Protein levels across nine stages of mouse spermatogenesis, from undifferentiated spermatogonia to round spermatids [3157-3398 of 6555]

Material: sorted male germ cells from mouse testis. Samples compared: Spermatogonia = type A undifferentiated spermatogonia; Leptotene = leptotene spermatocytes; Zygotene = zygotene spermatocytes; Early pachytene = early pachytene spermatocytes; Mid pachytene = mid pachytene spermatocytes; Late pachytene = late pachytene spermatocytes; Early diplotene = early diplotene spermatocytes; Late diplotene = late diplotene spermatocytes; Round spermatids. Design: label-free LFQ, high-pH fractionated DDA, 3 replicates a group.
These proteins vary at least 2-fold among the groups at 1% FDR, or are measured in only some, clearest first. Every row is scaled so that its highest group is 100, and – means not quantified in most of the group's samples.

gene name	name	Spermatogonia	Leptotene	Zygotene	Early pachytene	Mid pachytene	Late pachytene	Early diplotene	Late diplotene	Round spermatids
Erh	Enhancer of rudimentary homolog	25	34	42	52	48	68	77	100	78
Ndufs1	NADH-ubiquinone oxidoreductase 75 kDa subunit, mitochondrial	46	35	48	62	76	78	86	100	82
Psmf1	Proteasome inhibitor PI31 subunit	45	35	33	38	57	80	100	93	97
Tssc4	U5 small nuclear ribonucleoprotein TSSC4	58	29	31	32	54	89	89	94	100
Camkmt	Calmodulin-lysine N-methyltransferase	14	100	83	40	49	32	47	30	38
Psmd4	26S proteasome non-ATPase regulatory subunit 4	74	37	35	38	74	95	100	98	94
Gtf2ird1	General transcription factor II-I repeat domain-containing protein 1	17	–	–	10	–	–	35	100	17
Med18	Mediator of RNA polymerase II transcription subunit 18	39	24	23	28	41	100	95	81	97
Mdk	Midkine	–	–	60	100	74	24	11	10	32
Syne2	Nesprin-2	97	31	11	22	27	44	67	59	100
Ppp2r1a	Serine/threonine-protein phosphatase 2A 65 kDa regulatory subunit A alpha isoform	100	75	53	47	46	43	37	34	38
Prdx4	Peroxiredoxin-4	37	54	100	89	70	47	39	38	47
Ncapd3	Condensin-2 complex subunit D3	100	98	94	75	56	46	36	30	29
Aldh5a1	Succinate-semialdehyde dehydrogenase, mitochondrial	100	49	58	50	25	13	14	13	16
Higd2a	HIG1 domain family member 2A	8	3	7	11	5	11	72	100	25
Nt5c3b	7-methylguanosine phosphate-specific 5'-nucleotidase	85	48	38	27	66	100	75	77	93
Lipa	Lysosomal acid lipase/cholesteryl ester hydrolase	100	5	6	–	–	–	–	–	–
B2m	Beta-2-microglobulin	28	3	16	100	–	–	–	–	–
Whr1	Winged helix repair factor 1	15	41	100	66	55	71	85	93	58
Spcs2	Signal peptidase complex subunit 2	30	44	53	74	57	64	84	100	87
Rab24	Ras-related protein Rab-24	22	40	54	48	65	60	71	100	66
Ociad1	OCIA domain-containing protein 1	30	45	66	100	82	53	45	50	50
Gls	Glutaminase kidney isoform, mitochondrial	50	62	100	92	44	36	41	39	29
Smarca5	SWI/SNF-related matrix-associated actin-dependent regulator of chromatin subfamily A member 5	36	42	46	41	48	59	84	100	57
Bphl	Serine hydrolase BPHL	51	10	22	19	21	38	79	94	100
Ndufb5	NADH dehydrogenase [ubiquinone] 1 beta subcomplex subunit 5, mitochondrial	35	23	49	77	63	100	84	85	79
Ube2e1	Ubiquitin-conjugating enzyme E2 E1	92	82	41	43	100	91	51	22	49
Rrp9	U3 small nucleolar RNA-interacting protein 2	100	68	54	58	42	62	55	21	25
Shroom4	Protein Shroom4	100	8	5	30	22	26	28	23	24
Gemin5	Gem-associated protein 5	87	100	100	89	78	58	48	36	48
Podxl2	Podocalyxin-like protein 2	–	12	100	95	9	–	–	–	–
Gtf2b	Transcription initiation factor IIB	35	33	48	34	55	59	74	100	67
Arpc4	Actin-related protein 2/3 complex subunit 4	100	54	55	57	35	25	30	28	39
Pmpca	Mitochondrial-processing peptidase subunit alpha	51	38	42	75	100	95	98	95	77
Kansl3	KAT8 regulatory NSL complex subunit 3	54	42	53	83	100	89	49	28	29
Gpn2	GPN-loop GTPase 2	28	22	22	13	100	41	58	51	51
Msh4	MutS protein homolog 4	–	–	100	93	34	6	–	6	5
Slc35a2	UDP-galactose translocator	13	24	100	89	40	40	29	31	54
Parp1	Poly [ADP-ribose] polymerase 1	100	70	51	40	35	39	46	58	51
Tpp2	Tripeptidyl-peptidase 2	35	47	39	41	52	54	55	66	100
Glis3	Zinc finger protein GLIS3	27	15	20	2	2	81	79	85	100
Mipep	Mitochondrial intermediate peptidase	44	28	40	51	73	72	62	82	100
Sox3	Transcription factor SOX-3	100	17	–	9	45	48	41	39	–
Brd3	Bromodomain-containing protein 3	66	55	38	28	39	53	75	79	100
Alkbh5	RNA demethylase ALKBH5	59	100	39	30	49	48	39	47	44
Znf281	Zinc finger protein 281	34	27	36	76	98	100	70	80	57
Strn3	Striatin-3	30	79	100	96	71	57	60	59	57
Khdrbs1	KH domain-containing, RNA-binding, signal transduction-associated protein 1	54	54	30	57	84	86	96	100	95
Pdp1	[Pyruvate dehydrogenase [acetyl-transferring]]-phosphatase 1, mitochondrial	42	54	100	74	34	33	25	26	23
Akr1a1	Aldo-keto reductase family 1 member A1	100	50	37	33	37	44	45	42	44
Rad50	DNA repair protein RAD50	69	100	100	76	44	37	43	50	50
Pphln1	Periphilin-1	81	69	99	100	63	46	46	29	59
Zmynd11	Zinc finger MYND domain-containing protein 11	19	8	41	100	18	–	–	–	–
Ankmy1	Ankyrin repeat and MYND domain-containing protein 1	11	14	12	32	18	27	59	53	100
Nsmaf	Protein FAN	100	3	4	5	13	15	7	–	9
Coq5	2-methoxy-6-polyprenyl-1,4-benzoquinol methylase, mitochondrial	24	42	96	100	88	65	49	49	34
Ttc19	Tetratricopeptide repeat protein 19, mitochondrial	53	100	94	93	35	23	32	25	22
Mmut	Methylmalonyl-CoA mutase, mitochondrial	37	32	81	100	88	62	42	32	28
Dync1li1	Cytoplasmic dynein 1 light intermediate chain 1	100	65	70	53	44	36	40	36	39
Gpx7	Glutathione peroxidase 7	100	4	5	2	4	4	1	–	6
Rps29	Small ribosomal subunit protein uS14	83	100	44	61	84	26	72	12	13
Rundc3b	RUN domain-containing protein 3B	31	78	100	56	39	43	26	17	18
Fbxw11	F-box/WD repeat-containing protein 11	100	23	17	19	14	23	14	15	14
Dnm3	Dynamin-3	17	30	31	25	56	67	75	80	100
Dcun1d5	DCN1-like protein 5	29	70	58	60	98	100	90	76	87
Cinp	Cyclin-dependent kinase 2-interacting protein	19	73	100	74	13	23	16	12	22
Adnp	Activity-dependent neuroprotector homeobox protein	43	29	54	81	100	95	100	68	58
Dnajb9	DnaJ homolog subfamily B member 9	6	8	30	100	72	34	11	14	26
Ptgis	Prostacyclin synthase	100	18	8	6	5	–	–	–	–
Sin3b	Paired amphipathic helix protein Sin3b	51	92	96	100	90	59	31	16	42
Polr3e	DNA-directed RNA polymerase III subunit RPC5	40	100	58	55	37	34	26	27	37
Slc25a20	Mitochondrial carnitine/acylcarnitine carrier protein	55	28	40	42	52	60	65	100	70
Xrcc1	DNA repair protein XRCC1	30	43	41	42	44	62	79	91	100
Fah	Fumarylacetoacetase	100	–	5	3	–	–	–	–	–
Aida	Axin interactor, dorsalization-associated protein	57	85	100	69	46	29	30	21	23
Inpp5b	Type II inositol 1,4,5-trisphosphate 5-phosphatase	47	100	83	52	35	33	38	28	30
Senp7	Sentrin-specific protease 7	29	100	100	76	40	39	26	28	25
Rai14	Ankycorbin	54	44	46	40	32	39	52	74	100
Dhx33	ATP-dependent RNA helicase DHX33	69	100	48	48	23	27	–	9	8
Ptprc	Receptor-type tyrosine-protein phosphatase C	79	100	1	–	–	–	–	–	–
Ppp1r18	Phostensin	100	6	8	5	2	–	4	5	–
Irf2bpl	Probable E3 ubiquitin-protein ligase IRF2BPL	100	9	5	5	9	1	11	3	–
Clasp2	CLIP-associating protein 2	33	92	100	77	61	56	54	53	40
Pld6	Mitochondrial cardiolipin hydrolase	30	30	29	62	100	91	88	59	50
Ttk	Dual specificity protein kinase TTK	48	38	36	41	89	100	87	83	57
Ube2a	Ubiquitin-conjugating enzyme E2 A	100	–	–	–	7	–	–	–	–
Pofut1	GDP-fucose protein O-fucosyltransferase 1	68	77	96	100	46	25	30	39	31
C1qbp	Complement component 1 Q subcomponent-binding protein, mitochondrial	66	92	100	67	26	37	34	32	32
Gabpb2	GA-binding protein subunit beta-2	100	100	73	73	16	14	–	–	10
Pnkd	Probable thioesterase PNKD	19	–	14	27	55	99	100	92	56
Mks1	Tectonic-like complex member MKS1	11	–	–	32	100	93	59	45	38
Dnajc11	DnaJ homolog subfamily C member 11	30	40	59	59	44	67	80	100	61
Qpctl	Glutaminyl-peptide cyclotransferase-like protein	21	22	53	48	44	67	99	100	90
Herpud1	Homocysteine-responsive endoplasmic reticulum-resident ubiquitin-like domain member 1 protein	–	–	9	28	100	85	33	41	20
Bckdha	2-oxoisovalerate dehydrogenase subunit alpha, mitochondrial	100	95	86	87	56	51	40	36	30
Stx4	Syntaxin-4	71	59	100	46	30	15	–	–	–
Cfap58	Cilia- and flagella-associated protein 58	–	19	39	46	61	64	57	61	100
Zfp91	E3 ubiquitin-protein ligase ZFP91	22	15	35	44	38	52	100	78	65
Ndufv3	NADH dehydrogenase [ubiquinone] flavoprotein 3, mitochondrial	51	28	42	63	63	88	77	100	100
Cpt1c	Palmitoyl thioesterase CPT1C	18	–	–	14	16	23	31	55	100
Vezt	Vezatin	31	51	100	65	30	28	–	16	11
Dym	Dymeclin	52	29	49	51	71	100	76	62	87
Noa1	Nitric oxide-associated protein 1	54	41	100	57	35	33	29	18	13
Wdr7	WD repeat-containing protein 7	33	63	61	66	100	99	82	75	61
Abraxas2	BRISC complex subunit Abraxas 2	100	95	65	59	29	29	27	32	65
Espn	Espin	21	36	65	100	18	18	16	30	53
Glipr1l1	GLIPR1-like protein 1	–	–	1	6	8	6	13	21	100
Topors	E3 ubiquitin-protein ligase Topors	18	15	17	36	61	58	68	100	31
Tmem191	Transmembrane protein 191	–	–	2	–	–	–	–	2	100
Crip2	Cysteine-rich protein 2	32	100	50	41	37	23	15	15	26
Mpg	DNA-3-methyladenine glycosylase	53	37	23	43	100	96	60	55	70
Rab35	Ras-related protein Rab-35	79	100	97	88	30	15	13	15	18
Atxn7l3b	Ataxin-7-like protein 3B	31	–	17	20	72	79	61	100	54
Slc27a3	Long-chain fatty acid transport protein 3	100	13	23	19	6	–	–	–	6
Ttc38	Tetratricopeptide repeat protein 38	100	56	34	26	27	30	24	38	37
Hpcal4	Hippocalcin-like protein 4	16	–	–	8	12	19	18	26	100
Fam216a	Protein FAM216A	–	–	13	32	55	74	100	66	41
Usp19	Ubiquitin carboxyl-terminal hydrolase 19	56	39	33	66	100	62	51	47	55
Polr3gl	DNA-directed RNA polymerase III subunit RPC7-like	14	18	12	15	55	47	49	100	77
Cbr4	3-oxoacyl-[acyl-carrier-protein] reductase	29	30	54	80	76	84	100	99	77
Stx17	Syntaxin-17	30	57	58	69	91	90	90	100	89
Ccdc186	Coiled-coil domain-containing protein 186	50	20	28	27	32	31	30	20	100
Wwp2	NEDD4-like E3 ubiquitin-protein ligase WWP2	100	64	68	71	47	10	–	–	11
Klhl10	Kelch-like protein 10	39	–	3	2	4	4	4	2	100
Ubxn8	UBX domain-containing protein 8	50	4	46	30	8	21	61	75	100
Polr3d	DNA-directed RNA polymerase III subunit RPC4	45	100	76	64	41	42	27	29	36
Kif22	Kinesin-like protein KIF22	66	73	100	94	93	63	35	37	36
Adam3	A disintegrin and metallopeptidase domain 3	–	–	13	23	4	35	74	100	34
Creg1	Protein CREG1	57	52	58	100	87	19	–	24	25
Washc2	WASH complex subunit 2	100	83	72	53	44	33	23	20	26
Q8K039	Uncharacterized protein KIAA1143 homolog	38	100	77	74	39	46	24	21	26
Grk2	Beta-adrenergic receptor kinase 1	90	100	74	58	44	28	17	18	21
Thumpd1	THUMP domain-containing protein 1	36	48	44	54	100	91	74	75	62
Polb	DNA polymerase beta	40	35	38	41	69	91	100	98	97
Lin28b	Protein lin-28 homolog B	29	88	100	70	27	30	31	22	27
Tubgcp3	Gamma-tubulin complex component 3	59	100	88	63	47	36	35	30	38
Mcrip1	Mapk-regulated corepressor-interacting protein 1	31	36	42	49	61	100	75	72	95
Mgmt	Methylated-DNA--protein-cysteine methyltransferase	100	26	28	38	12	–	–	–	–
Wnk1	Serine/threonine-protein kinase WNK1	33	73	100	66	62	68	79	81	88
Nr2c2	Nuclear receptor subfamily 2 group C member 2	11	35	88	100	60	46	28	13	16
Idh3g	Isocitrate dehydrogenase [NAD] subunit gamma 1, mitochondrial	67	100	94	97	53	31	40	36	35
Dhrs11	Dehydrogenase/reductase SDR family member 11	–	–	–	–	20	90	83	69	100
Timm8b	Mitochondrial import inner membrane translocase subunit Tim8 B	29	18	17	16	32	10	100	95	65
Arhgap29	Rho GTPase-activating protein 29	32	41	48	49	74	67	78	100	90
Tmem33	Transmembrane protein 33	31	59	98	100	63	58	12	48	61
Eef1b	Elongation factor 1-beta	100	33	36	23	42	31	41	49	46
Txndc12	Thioredoxin domain-containing protein 12	53	29	48	75	70	78	81	100	87
Rptor	Regulatory-associated protein of mTOR	100	60	69	50	32	29	14	19	18
Ralgapa2	Ral GTPase-activating protein subunit alpha-2	24	43	100	72	64	54	53	40	45
Slc25a15	Mitochondrial ornithine transporter 1	100	8	4	2	–	–	–	–	2
Phf12	PHD finger protein 12	43	54	100	72	31	24	18	9	12
Metap2	Methionine aminopeptidase 2	73	36	37	48	80	77	68	66	100
Rab5c	Ras-related protein Rab-5C	99	78	100	84	36	11	35	18	49
Arhgef18	Rho guanine nucleotide exchange factor 18	100	14	2	2	9	11	–	16	9
Cnpy2	Protein canopy homolog 2	100	56	46	35	17	22	22	19	19
Son	Protein SON	43	42	38	70	79	84	87	100	84
Memo1	Protein MEMO1	47	34	25	30	62	38	84	81	100
Tsc1	Hamartin	73	93	100	68	55	35	35	20	29
Ogdh	2-oxoglutarate dehydrogenase complex component E1	100	59	83	82	54	38	39	37	44
Bri3bp	BRI3-binding protein	62	100	95	80	52	33	33	26	26
Nit1	Deaminated glutathione amidase	55	31	36	39	70	74	87	76	100
Atp5if1	ATPase inhibitor, mitochondrial	20	38	36	26	12	22	36	69	100
Triobp	TRIO and F-actin-binding protein	54	100	48	46	14	26	17	31	31
Dctpp1	dCTP pyrophosphatase 1	49	100	81	65	55	43	35	28	45
Ccdc90b	Coiled-coil domain-containing protein 90B, mitochondrial	33	72	93	95	100	98	14	23	44
Exosc5	Exosome complex component RRP46	35	37	16	21	63	100	84	93	90
Nme2	Nucleoside diphosphate kinase B	100	70	50	56	52	45	14	18	36
Nid2	Nidogen-2	24	10	36	67	10	10	6	23	100
Trrap	Transformation/transcription domain-associated protein	100	41	34	66	80	80	73	88	64
Sike1	Suppressor of IKBKE 1	24	49	81	95	100	70	65	66	51
Ndc80	Kinetochore protein NDC80 homolog	52	26	34	36	52	62	56	100	33
Tmprss12	Transmembrane protease serine 12	–	–	17	10	27	65	40	100	61
Vapa	Vesicle-associated membrane protein-associated protein A	36	41	60	69	72	80	73	100	87
Nicn1	Nicolin-1	18	49	33	34	51	61	59	100	85
Chka	Choline kinase alpha	13	27	51	43	78	100	87	89	78
Map1s	Microtubule-associated protein 1S	100	49	47	40	35	38	39	32	32
Tusc1	Tumor suppressor candidate gene 1 protein homolog	15	–	–	15	25	52	81	100	91
Metap1d	Methionine aminopeptidase 1D, mitochondrial	32	22	34	33	70	86	94	100	69
Rdx	Radixin	61	100	96	68	43	36	35	38	47
Prmt9	Protein arginine N-methyltransferase 9	58	100	29	29	36	35	27	24	24
Sepsecs	O-phosphoseryl-tRNA(Sec) selenium transferase	30	57	81	65	100	91	85	81	86
Mtmr9	Myotubularin-related protein 9	56	31	33	36	51	58	74	76	100
Timm50	Mitochondrial import inner membrane translocase subunit TIM50	57	57	100	91	60	36	35	34	35
Fbll1	RNA 2'-O-methyltransferase FBLL1	100	72	87	76	60	42	30	29	31
Septin2	Septin-2	100	33	40	45	44	45	40	49	57
Acsl4	Long-chain-fatty-acid--CoA ligase 4	43	87	100	48	7	–	–	–	–
Pip4k2c	Phosphatidylinositol 5-phosphate 4-kinase type-2 gamma	100	90	66	60	60	41	38	32	27
Mbip	MAP3K12-binding inhibitory protein 1	100	52	59	20	–	6	–	–	–
Ermp1	Endoplasmic reticulum metallopeptidase 1	32	48	65	84	94	79	90	100	92
Nagpa	N-acetylglucosamine-1-phosphodiester alpha-N-acetylglucosaminidase	29	100	42	17	11	12	–	11	–
Cc2d1b	Coiled-coil and C2 domain-containing protein 1B	100	47	36	30	52	52	45	48	47
Hat1	Histone acetyltransferase type B catalytic subunit	100	69	40	42	66	48	27	37	32
Ctnnd1	Catenin delta-1	74	37	43	63	93	100	90	88	91
Shmt1	Serine hydroxymethyltransferase, cytosolic	100	95	58	48	49	35	48	48	57
Ppia	Peptidyl-prolyl cis-trans isomerase A	52	56	39	37	68	75	90	96	100
Fbxo9	F-box only protein 9	36	100	30	19	38	57	63	37	35
Ndufab1	Acyl carrier protein, mitochondrial	33	35	51	56	67	63	74	100	65
Hectd3	E3 ubiquitin-protein ligase HECTD3	29	100	92	62	47	36	29	33	34
Leo1	RNA polymerase-associated protein LEO1	55	54	34	56	91	100	94	95	69
Plekhf1	Pleckstrin homology domain-containing family F member 1	41	29	25	35	62	100	66	35	30
Larp4b	La-related protein 4B	34	38	31	40	84	88	85	100	85
Gtpbp4	GTP-binding protein 4	100	78	72	67	57	59	58	51	33
Rab6a	Ras-related protein Rab-6A	34	43	100	81	37	36	60	95	75
Ttf2	Transcription termination factor 2	100	46	39	39	34	39	38	31	18
Q80WR5	UPF0688 protein C1orf174 homolog	14	16	11	56	42	46	76	100	76
Acat2	Acetyl-CoA acetyltransferase, cytosolic	62	100	79	63	40	27	38	31	45
Thrap3	Thyroid hormone receptor-associated protein 3	40	35	35	47	72	77	100	77	84
Neil2	Endonuclease 8-like 2	100	29	–	7	–	–	–	–	–
Rbm7	RNA-binding protein 7	94	100	89	86	63	33	40	24	68
Rabep2	Rab GTPase-binding effector protein 2	100	56	32	30	36	56	70	98	99
Cep95	Centrosomal protein of 95 kDa	12	16	28	40	44	35	58	76	100
Myof	Myoferlin	100	16	24	–	5	5	5	2	5
Arx	Homeobox protein ARX	4	100	–	–	–	–	–	–	–
Abca2	ATP-binding cassette sub-family A member 2	16	100	85	34	–	–	–	–	–
Haus4	HAUS augmin-like complex subunit 4	42	44	27	34	87	72	83	100	83
Eif5b	Eukaryotic translation initiation factor 5B	68	100	90	74	60	52	45	37	52
Fkbp4	Peptidyl-prolyl cis-trans isomerase FKBP4	85	82	47	35	53	70	86	87	100
Krcc1	Lysine-rich coiled-coil protein 1	14	23	14	32	43	100	62	50	59
Atg2a	Autophagy-related protein 2 homolog A	100	41	15	12	58	67	39	66	50
Bloc1s1	Biogenesis of lysosome-related organelles complex 1 subunit 1	31	60	47	64	88	93	82	100	90
Klhdc4	Kelch domain-containing protein 4	100	75	21	34	6	10	3	32	7
Gna11	Guanine nucleotide-binding protein subunit alpha-11	57	100	88	66	55	52	41	28	37
Zc3h8	Zinc finger CCCH domain-containing protein 8	26	49	54	58	83	100	58	38	41
Rad9b	Cell cycle checkpoint control protein RAD9B	11	22	87	100	66	45	34	17	36
Ranbp6	Ran-binding protein 6	50	28	13	15	41	100	58	35	28
Nsun4	5-cytosine rRNA methyltransferase NSUN4	100	47	44	59	37	14	15	13	–
Mboat2	Membrane-bound glycerophospholipid O-acyltransferase 2	27	57	100	38	6	5	30	–	–
Pbx2	Pre-B-cell leukemia transcription factor 2	100	44	–	21	–	9	–	–	–
Mvb12a	Multivesicular body subunit 12A	67	78	17	41	46	83	100	85	98
Abhd11	sn-1-specific diacylglycerol lipase ABHD11	74	100	99	83	29	30	32	52	62
Psma4	Proteasome subunit alpha type-4	68	68	39	40	96	82	100	95	97
Iars2	Isoleucine--tRNA ligase, mitochondrial	78	35	59	75	77	91	91	100	72
Gpr89	Golgi pH regulator	17	33	100	77	31	34	39	44	52
Cox7a2	Cytochrome c oxidase subunit 7A2, mitochondrial	47	36	31	46	64	78	93	100	81
Slc25a31	ADP/ATP translocase 4	38	43	82	77	70	75	89	100	83
Dync1i2	Cytoplasmic dynein 1 intermediate chain 2	34	34	31	33	82	64	94	100	77
Eci2	Enoyl-CoA delta isomerase 2	75	100	58	68	35	28	27	24	28
Nop56	Nucleolar protein 56	100	71	82	78	58	45	45	38	43
Cdk2	Cyclin-dependent kinase 2	40	47	43	33	49	60	95	100	40
Gmppa	Mannose-1-phosphate guanylyltransferase regulatory subunit alpha	66	54	33	32	61	83	100	94	99
Tars2	Threonine--tRNA ligase, mitochondrial	82	30	60	71	86	83	93	100	81
Plod2	Procollagen-lysine,2-oxoglutarate 5-dioxygenase 2	100	27	24	16	–	7	–	10	9